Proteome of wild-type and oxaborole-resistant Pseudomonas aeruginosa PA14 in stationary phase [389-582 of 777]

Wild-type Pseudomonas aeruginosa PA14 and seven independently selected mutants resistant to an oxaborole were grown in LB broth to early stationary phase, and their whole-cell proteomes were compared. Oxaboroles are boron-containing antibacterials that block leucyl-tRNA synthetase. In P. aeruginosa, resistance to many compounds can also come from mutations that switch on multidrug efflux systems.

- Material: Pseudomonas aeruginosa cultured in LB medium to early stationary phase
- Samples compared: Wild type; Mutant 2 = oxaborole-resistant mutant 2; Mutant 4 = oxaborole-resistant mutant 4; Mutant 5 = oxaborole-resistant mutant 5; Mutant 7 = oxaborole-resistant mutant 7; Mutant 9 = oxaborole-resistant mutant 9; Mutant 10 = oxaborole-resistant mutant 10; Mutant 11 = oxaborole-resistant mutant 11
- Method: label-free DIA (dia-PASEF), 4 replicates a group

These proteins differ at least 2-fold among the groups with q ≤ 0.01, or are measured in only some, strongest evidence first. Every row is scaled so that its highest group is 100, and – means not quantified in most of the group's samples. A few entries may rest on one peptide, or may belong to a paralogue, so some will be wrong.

gene name,accession,description,Wild type,Mutant 2,Mutant 4,Mutant 5,Mutant 7,Mutant 9,Mutant 10,Mutant 11
PA4436,Q9HVX9,Probable transcriptional regulator,95,100,68,86,76,99,58,43
PA0356,Q9I6D7,HDOD domain-containing protein,59,46,84,86,92,49,92,100
PA5445,Q9HTC2,Probable coenzyme A transferase,44,52,89,72,69,71,87,100
dapE,Q9I4H5,Succinyl-diaminopimelate desuccinylase,–,45,99,100,79,38,81,75
PA1116,Q9I4L9,S1 motif domain-containing protein,100,97,53,44,41,74,50,47
lpd3,Q9HUY1,Dihydrolipoyl dehydrogenase 3,100,71,54,43,42,80,28,30
rpmD,Q9HWF3,Large ribosomal subunit protein uL30,41,46,62,57,61,40,100,98
PA3710,Q9HXT1,Probable GMC-type oxidoreductase,100,69,47,56,65,81,30,28
accB,P37799,Biotin carboxyl carrier protein of acetyl-CoA carboxylase,36,38,54,78,74,53,100,72
cca,Q9I5V3,Multifunctional CCA protein,43,52,91,95,89,60,94,100
PA1624,Q9I398,Uncharacterized protein PA1624,18,35,67,70,72,48,98,100
lipA,Q9HX25,Lipoyl synthase,55,39,84,75,100,60,90,87
dauB,Q9HXE4,NAD(P)H-dependent anabolic L-arginine dehydrogenase DauB,64,65,36,33,39,70,100,68
PA2260,Q9I1L3,AP endonuclease,40,35,100,88,94,40,32,58
PA3940,Q9HX76,Probable DNA binding protein,84,72,48,57,73,100,81,52
gmk,Q9HTM2,Guanylate kinase,53,49,73,73,76,63,96,100
sstT,Q9I273,Serine/threonine transporter SstT,80,82,36,43,52,74,100,46
PA2010,Q9I2A1,Probable transcriptional regulator,39,38,36,46,68,50,91,100
PA5198,Q9HTZ1,Murein tetrapeptide carboxypeptidase,–,59,100,61,39,19,–,20
gbcA,Q9HTF4,Glycine betaine monooxygenase oxygenase subunit,100,92,82,71,81,91,45,40
PA0384,Q9I6B1,Uncharacterized protein,98,100,81,96,63,71,37,49
rhlC,Q9I4K5,Rhamnosyltransferase 2,97,100,39,52,51,73,–,31
PA0388,Q9I6A7,DUF4426 domain-containing protein,95,93,68,61,59,100,59,42
algP,P15276,Transcriptional regulatory protein AlgP,46,48,100,63,62,75,63,62
cysD,O50273,Sulfate adenylyltransferase subunit 2,100,76,51,44,46,76,45,42
rnfG,Q9HYB6,Ion-translocating oxidoreductase complex subunit G,–,–,16,47,43,–,100,72
PA4564,Q9HVM0,CreA protein,100,96,46,71,71,80,63,40
PA3289,Q9HYV4,3-isopropylmalate dehydratase,76,100,42,46,39,96,33,37
clsA,Q9HTH0,Cardiolipin synthase A,100,85,55,58,50,67,40,41
mreB,Q9HVU0,Cell shape-determining protein MreB,47,54,81,81,76,48,88,100
PA2762,Q9I081,(S)-ureidoglycine aminohydrolase cupin domain-containing protein,100,95,97,87,84,98,37,33
PA1676,Q9I349,Transmembrane protein,32,47,100,89,91,51,74,86
PA1896,Q9I2K1,Uncharacterized protein,100,94,50,60,60,77,43,57
PA5155,Q9HU29,Arginine ABC transporter permease protein ArtM,100,83,45,63,48,85,36,37
hchA,Q9I4K0,Protein/nucleic acid deglycase HchA,75,72,97,95,100,69,48,65
PA4571,Q9HVL3,Probable cytochrome c,46,50,59,52,63,55,84,100
PA5285,Q9HTR9,Transcriptional regulator SutA RNAP-binding domain-containing protein,100,89,38,37,34,70,55,62
PA3416,Q9HYI9,"Probable pyruvate dehydrogenase E1 component, beta chain",84,100,78,74,83,73,31,48
cupA2,Q9I1Y6,Chaperone CupA2,–,–,28,42,56,–,81,100
exsA,P26993,HTH-type transcriptional regulator ExsA,100,65,23,–,–,83,43,33
PA3920,Q9HX93,Probable metal transporting P-type ATPase,88,100,54,56,57,92,52,42
PA0604,Q9I5T4,Probable binding protein component of ABC transporter,99,100,36,41,42,77,52,40
amgR,Q9HTY9,DNA-binding dual transcriptional regulator OmpR,100,80,56,52,46,65,53,64
rpsR,Q9HUN0,Small ribosomal subunit protein bS18,47,44,56,62,68,58,100,81
pcaB,Q9I6Q8,"3-carboxy-cis,cis-muconate cycloisomerase",35,40,81,69,88,46,100,100
xcpV,Q00516,Type II secretion system protein I,100,89,46,61,60,72,46,38
PA3346,Q9HYP9,Probable two-component response regulator,100,79,75,71,82,64,45,37
PA1075,Q9I4Q4,DUF2288 domain-containing protein,100,89,49,46,44,75,36,46
sucB,Q9I3D2,Dihydrolipoyllysine-residue succinyltransferase component of 2-oxoglutarate dehydrogenase complex,50,53,83,82,83,56,87,100
pqsA,Q9I4X3,Anthranilate--CoA ligase,99,100,54,59,66,94,78,48
moaA2,Q9I3K7,"GTP 3',8-cyclase 2",99,92,43,60,82,99,100,96
tpx,P57668,Thiol peroxidase,100,71,23,38,30,70,84,69
PA1888,Q9I2K9,Alpha/beta hydrolase,100,97,60,30,42,99,–,–
cynR,Q9I261,Transcriptional regulator CynR,80,85,41,63,47,75,100,60
PA2345,Q9I1D3,FAD/NAD(P)-binding domain-containing protein,100,80,61,63,54,65,51,28
PA0743,Q9I5I6,NAD-dependent L-serine dehydrogenase,96,100,71,66,79,93,25,33
tesA,Q9HZY8,Esterase TesA,–,–,17,15,12,–,14,100
PA2534,Q9I0V0,Probable transcriptional regulator,100,67,51,32,43,66,67,48
aprF,Q03027,Alkaline protease secretion protein AprF,92,100,58,59,63,75,52,45
amiC,P27017,Aliphatic amidase expression-regulating protein,45,59,91,100,97,44,45,68
PA1870,Q9I2M6,"Phosphotransferase system, HPr-related protein",92,86,54,59,65,100,33,42
waaG,Q9HUF6,"UDP-glucose:(Heptosyl) LPS alpha 1,3-glucosyltransferase WaaG",48,49,88,84,88,53,78,100
fdhE,Q9HV00,Protein FdhE homolog,100,97,90,79,63,67,48,52
PA1736,Q9I301,Probable acyl-CoA thiolase,–,–,37,45,40,23,46,100
xcpP,Q51575,Type II secretion system protein N,47,52,100,98,89,57,65,86
rnt,Q9HY82,Ribonuclease T,53,46,58,52,53,51,100,87
PA1293,Q9I451,Strictosidine synthase conserved region domain-containing protein,48,43,92,85,86,53,77,100
PA1315,Q9I429,Probable transcriptional regulator,48,–,39,72,87,55,77,100
hitA,Q9HVA8,Ferric iron-binding periplasmic protein HitA,48,49,65,66,64,50,69,100
PA1517,Q9I3J6,NodB homology domain-containing protein,43,47,51,48,54,39,70,100
PA5088,Q9HU95,Sel1 repeat family protein,41,–,–,37,42,92,100,35
ubiJ,Q9HUB9,Ubiquinone biosynthesis accessory factor UbiJ,100,–,62,41,34,–,23,46
nqrC,Q9HZK8,Na(+)-translocating NADH-quinone reductase subunit C,51,49,68,66,79,77,100,74
PA3641,Q9HXZ0,Probable amino acid permease,–,–,34,27,28,26,100,70
PA3985,Q9HX35,DUF218 domain-containing protein,99,100,59,51,–,76,44,35
PA4915,Q9HUP8,Probable chemotaxis transducer,95,92,71,67,85,100,47,64
mexC,G3XD25,Resistance-Nodulation-Cell Division (RND) multidrug efflux membrane fusion protein MexC,26,47,–,34,38,51,100,63
PA0123,Q9I709,Probable transcriptional regulator,46,43,63,82,89,52,100,94
PA4133,Q9HWP8,cytochrome-c oxidase,74,82,56,72,68,100,60,28
folA,Q9I6E3,Dihydrofolate reductase,35,51,79,71,77,55,80,100
PA2267,Q9I1K6,Probable transcriptional regulator,40,51,75,89,93,49,61,100
PA4698,Q9HV98,YqcC-like domain-containing protein,100,85,37,42,42,92,57,36
PA1941,Q9I2G3,Cytochrome c domain-containing protein,100,83,51,47,53,83,72,49
cheD,Q9I6V8,Probable chemoreceptor glutamine deamidase CheD,88,100,56,47,64,67,26,–
queC,Q9I4Z2,7-cyano-7-deazaguanine synthase,–,58,–,24,19,–,100,60
PA4461,Q9HVV6,Lipopolysaccharide export system ATP-binding protein LptB,53,50,86,72,81,60,99,100
PA4223,Q9HWG6,Probable ATP-binding component of ABC transporter,88,93,63,67,86,100,65,37
PA1335,Q9I409,Probable two-component response regulator,99,100,54,53,50,97,43,52
PA4853,Q9HUW0,Putative Fis-like DNA-binding protein,66,50,31,34,57,100,84,51
PA3233,Q9HZ07,Cyclic nucleotide-binding/CBS domain-containing protein,42,59,78,77,82,36,68,100
PA3075,Q9HZD3,Protein BatD,42,55,48,100,87,55,86,88
PA4889,Q9HUS4,Probable oxidoreductase,–,–,36,41,55,38,84,100
PA2829,Q9I014,Uncharacterized protein,–,22,–,–,–,–,100,–
PA3119,G3XCZ7,Methyltransferase type 11 domain-containing protein,100,82,84,71,67,79,61,46
ahpC,Q9I6Z3,Alkyl hydroperoxide reductase C,100,89,78,93,84,97,49,38
napA,Q9I4G3,Periplasmic nitrate reductase,100,97,100,98,89,94,46,56
PA1324,Q9I420,Carboxypeptidase regulatory-like domain-containing protein,100,89,54,62,59,85,59,43
rnk,Q9HTS6,Nucleoside diphosphate kinase regulator,39,37,38,42,39,43,100,88
cpg2,Q9I056,Carboxypeptidase G2,92,100,51,59,59,85,40,42
PA5502,Q9HT71,Lipoprotein,39,52,56,40,43,27,47,100
fabH,Q9HYR2,Beta-ketoacyl-[acyl-carrier-protein] synthase III,100,99,61,67,63,91,40,49
PA1417,Q9I3S7,Probable decarboxylase,67,57,46,54,63,79,100,95
cysH,O05927,Adenosine 5'-phosphosulfate reductase,41,46,94,97,100,68,91,65
PA2708,Q9I0D4,DUF748 domain-containing protein,71,100,81,79,68,72,57,31
trmD,Q9HXQ1,tRNA (guanine-N(1)-)-methyltransferase,37,50,84,80,78,53,100,98
migA,Q9I5M1,"Alpha-1,6-rhamnosyltransferase MigA",42,63,70,67,80,55,100,100
oprH,G3XD11,PhoP/Q and low Mg2+ inducible outer membrane protein H1,98,100,64,76,66,100,56,43
PA1227,Q9I4B1,Aminoglycoside phosphotransferase domain-containing protein,45,38,44,39,26,46,47,100
PA4523,Q9HVQ1,DUF1631 domain-containing protein,58,42,94,88,100,47,52,64
PA1618,Q9I3A4,Putative esterase PA1618,100,83,41,46,48,65,39,38
PA1504,Q9I3K8,Probable transcriptional regulator,–,38,96,93,100,47,70,100
PA2448,Q9I134,Amidohydrolase 3 domain-containing protein,89,100,60,75,42,99,58,50
ccmF,Q9I3N2,Cytochrome c-type biogenesis protein CcmF,52,51,88,96,100,48,85,90
PA3859,Q9HXE7,Carboxylesterase,45,47,72,72,75,44,100,70
mexI,Q9HWH4,Probable Resistance-Nodulation-Cell Division (RND) efflux transporter,100,82,–,–,–,31,–,–
serC,Q9HZ66,Phosphoserine aminotransferase,36,52,92,91,86,62,88,100
pyrB,Q59653,Aspartate carbamoyltransferase catalytic subunit,46,57,83,81,89,48,68,100
PA1657,Q9I368,Type VI secretion system contractile sheath small subunit,65,63,–,39,35,76,100,56
prpD,Q9I5E6,2-methylcitrate dehydratase,92,100,81,83,81,92,50,52
PA0922,Q9I535,Transcriptional regulator,44,48,72,66,72,52,92,100
prtR,Q06553,HTH-type transcriptional regulator PrtR,100,80,53,59,58,71,48,50
liuE,Q9I2A0,3-hydroxy-3-isohexenylglutaryl-CoA/hydroxy-methylglutaryl-CoA lyase,73,81,48,100,75,63,76,34
PA1217,Q9I4C1,2-isopropylmalate synthase,39,–,–,23,–,100,22,–
PA1745,Q9I2Z2,Lipoprotein,100,94,56,65,59,79,41,46
ohrR,Q9HZZ4,OhrR,100,93,42,38,–,82,46,–
PA0926,Q9I531,Uncharacterized protein,89,100,76,77,79,81,62,46
PA0462,Q9I656,Putative ATP-dependent zinc protease domain-containing protein,100,91,62,61,58,84,49,51
PA5004,Q9HUG1,Probable glycosyl transferase,100,88,53,57,57,86,55,46
PA1742,Q9I2Z5,Probable amidotransferase,61,70,43,47,44,74,100,68
PA3047,Q9HZG1,Probable D-alanyl-D-alanine carboxypeptidase,49,56,80,79,77,63,84,100
PA2033,Q9I282,FAD-binding FR-type domain-containing protein,99,100,75,60,53,80,49,43
amiR,P10932,Aliphatic amidase regulator,71,53,100,89,99,73,37,51
PA0741,Q9I5I8,NAD(P)-binding domain-containing protein,47,56,100,95,98,59,73,89
rbsC,Q9I2F6,Membrane protein component of ABC ribose transporter,92,94,35,48,47,81,100,77
phnB,P09786,"Anthranilate synthase component 2, pyocyanine specific",–,–,51,50,46,37,100,80
PA0502,Q9I616,Probable biotin biosynthesis protein bioH,29,33,32,63,84,39,84,100
PA1933,Q9I2H1,Probable hydroxylase large subunit,99,100,42,57,50,79,53,33
PA0739,Q9I5J0,Probable transcriptional regulator,–,–,–,–,36,42,75,100
PA1772,Q9I2W7,Putative 4-hydroxy-4-methyl-2-oxoglutarate aldolase,100,91,55,74,78,98,54,49
PA4685,Q9HVB0,Chromosome partitioning protein,47,44,60,61,65,44,83,100
PA1200,Q9I4D8,O-methyltransferase,80,–,100,71,90,64,83,22
PA3322,Q9HYS3,HTH merR-type domain-containing protein,77,63,39,56,61,93,100,89
PA0277,Q9I6L3,Peptidase M48 domain-containing protein,47,61,59,56,51,47,100,81
PA4453,Q9HVW4,Toluene tolerance protein,89,95,71,72,76,100,60,40
bdhA,Q9I2A6,3-hydroxybutyrate dehydrogenase,100,82,65,73,84,96,41,33
PA3758,Q9HXN7,Probable N-acetylglucosamine-6-phosphate deacetylase,38,43,87,69,90,47,45,100
mcpN,Q9I055,Methyl-accepting chemotaxis protein McpN,95,100,60,71,67,82,56,48
PA1271,Q9I473,Probable tonB-dependent receptor,96,100,39,59,68,74,93,86
PA2464,Q9I118,Secreted protein,74,72,38,41,60,100,86,89
PA0583,Q9I5V4,2-amino-4-hydroxy-6-hydroxymethyldihydropteridine pyrophosphokinase,–,–,87,100,63,23,84,94
lasB,P14756,Elastase,100,85,61,34,38,69,29,–
PA5279,G3XD70,DUF484 family protein,–,28,91,75,100,45,55,45
murF,Q9HVZ7,UDP-N-acetylmuramoyl-tripeptide--D-alanyl-D-alanine ligase,55,50,100,84,84,64,74,98
phoR,P23621,Phosphate regulon sensor protein PhoR,86,100,58,51,45,70,45,40
PA5505,Q9HT68,Probable TonB-dependent receptor,85,79,44,57,45,100,69,57
PA3124,Q9HZA0,Probable transcriptional regulator,45,36,48,64,58,48,76,100
PA0423,Q9I690,UPF0312 protein PA0423,100,92,58,65,64,84,59,49
bioB,Q9I618,Biotin synthase,100,72,43,48,51,67,84,82
folM,Q9HYG9,Dihydromonapterin reductase,41,41,53,67,56,56,69,100
eco,Q9I088,Ecotin,100,96,39,45,42,72,42,43
PA3559,Q9HY58,UDP-glucose 6-dehydrogenase,58,59,32,50,49,100,26,24
panE,Q9HW09,2-dehydropantoate 2-reductase,100,61,27,37,–,56,35,–
PA3675,Q9HXW5,DUF4197 domain-containing protein,50,57,100,89,81,55,84,96
cmk,Q9HZ70,Cytidylate kinase,55,49,61,83,94,58,69,100
thiO,P33642,Glycine oxidase,45,46,69,72,71,37,93,100
tusC,Q9I0N2,Protein TusC homolog,48,39,36,85,52,55,100,75
PA0622,G3XD39,Probable bacteriophage protein,50,60,99,100,95,83,92,93
PA3958,Q9HX58,Endonuclease/exonuclease/phosphatase domain-containing protein,47,48,69,79,89,58,68,100
PA4907,Q9HUQ6,Probable short-chain dehydrogenase,57,73,41,62,71,52,97,100
PA4496,Q9HVS5,Probable binding protein component of ABC transporter,98,80,42,63,65,100,62,46
minC,Q9HYZ7,Probable septum site-determining protein MinC,31,28,100,98,82,41,75,83
PA1604,Q9I3B7,Solute-binding protein family 3/N-terminal domain-containing protein,40,43,47,54,67,42,100,80
mexD,Q9HVI9,Efflux pump membrane transporter,100,74,34,39,36,54,74,65
PA4683,Q9HVB2,Uncharacterized protein,–,–,–,33,–,–,100,82
PA2667,Q9I0H1,Transcriptional regulator,48,60,50,40,45,37,80,100
PA3488,Q9HYC1,Tle cognate immunity protein 4 C-terminal domain-containing protein,88,100,56,61,58,85,63,44
PA4130,Q9HWQ1,Probable sulfite or nitrite reductase,100,100,74,83,85,100,68,48
tsi4,Q9I068,Immune protein Tsi4,–,–,26,–,–,–,100,–
PA3200,Q9HZ40,Polymerase/histidinol phosphatase N-terminal domain-containing protein,–,32,93,87,100,47,64,84
fabG,O54438,3-oxoacyl-[acyl-carrier-protein] reductase FabG,77,72,49,58,65,76,100,84
PA3021,Q9HZI5,Lysozyme inhibitor LprI N-terminal domain-containing protein,73,89,48,38,38,100,61,50
PA2682,Q9I0F6,carboxymethylenebutenolidase,48,45,98,98,100,51,65,79
PA0117,Q9I715,Probable short chain dehydrogenase,51,61,74,91,90,42,93,100
hcnA,G3XD67,Hydrogen cyanide synthase subunit HcnA,94,100,72,77,73,94,55,25
PA1023,Q9I4V1,Probable short-chain dehydrogenase,65,77,41,85,100,74,72,79
PA3445,Q9HYG1,Solute-binding protein family 3/N-terminal domain-containing protein,77,88,41,36,39,100,81,63
PA3469,Q9HYD7,Bacterial bifunctional deaminase-reductase C-terminal domain-containing protein,38,36,74,76,65,47,72,100
PA1123,Q9I4L2,PA1123-like domain-containing protein,72,100,53,49,48,72,47,36
PA0359,Q9I6D5,Multidrug transporter,78,100,72,59,55,81,43,64
PA3998,Q9X6V8,UPF0250 protein PA3998,70,72,52,53,64,100,71,45
PA0045,Q9I787,Curli production assembly/transport component CsgG,52,52,59,59,51,44,72,100
secB,Q9HU56,Protein-export protein SecB,42,41,43,59,50,53,100,61
PA1965,Q9I2D9,Lipoprotein,46,33,73,52,57,50,100,93
PA2902,Q9HZU5,Solute-binding protein family 3/N-terminal domain-containing protein,42,50,83,91,75,71,71,100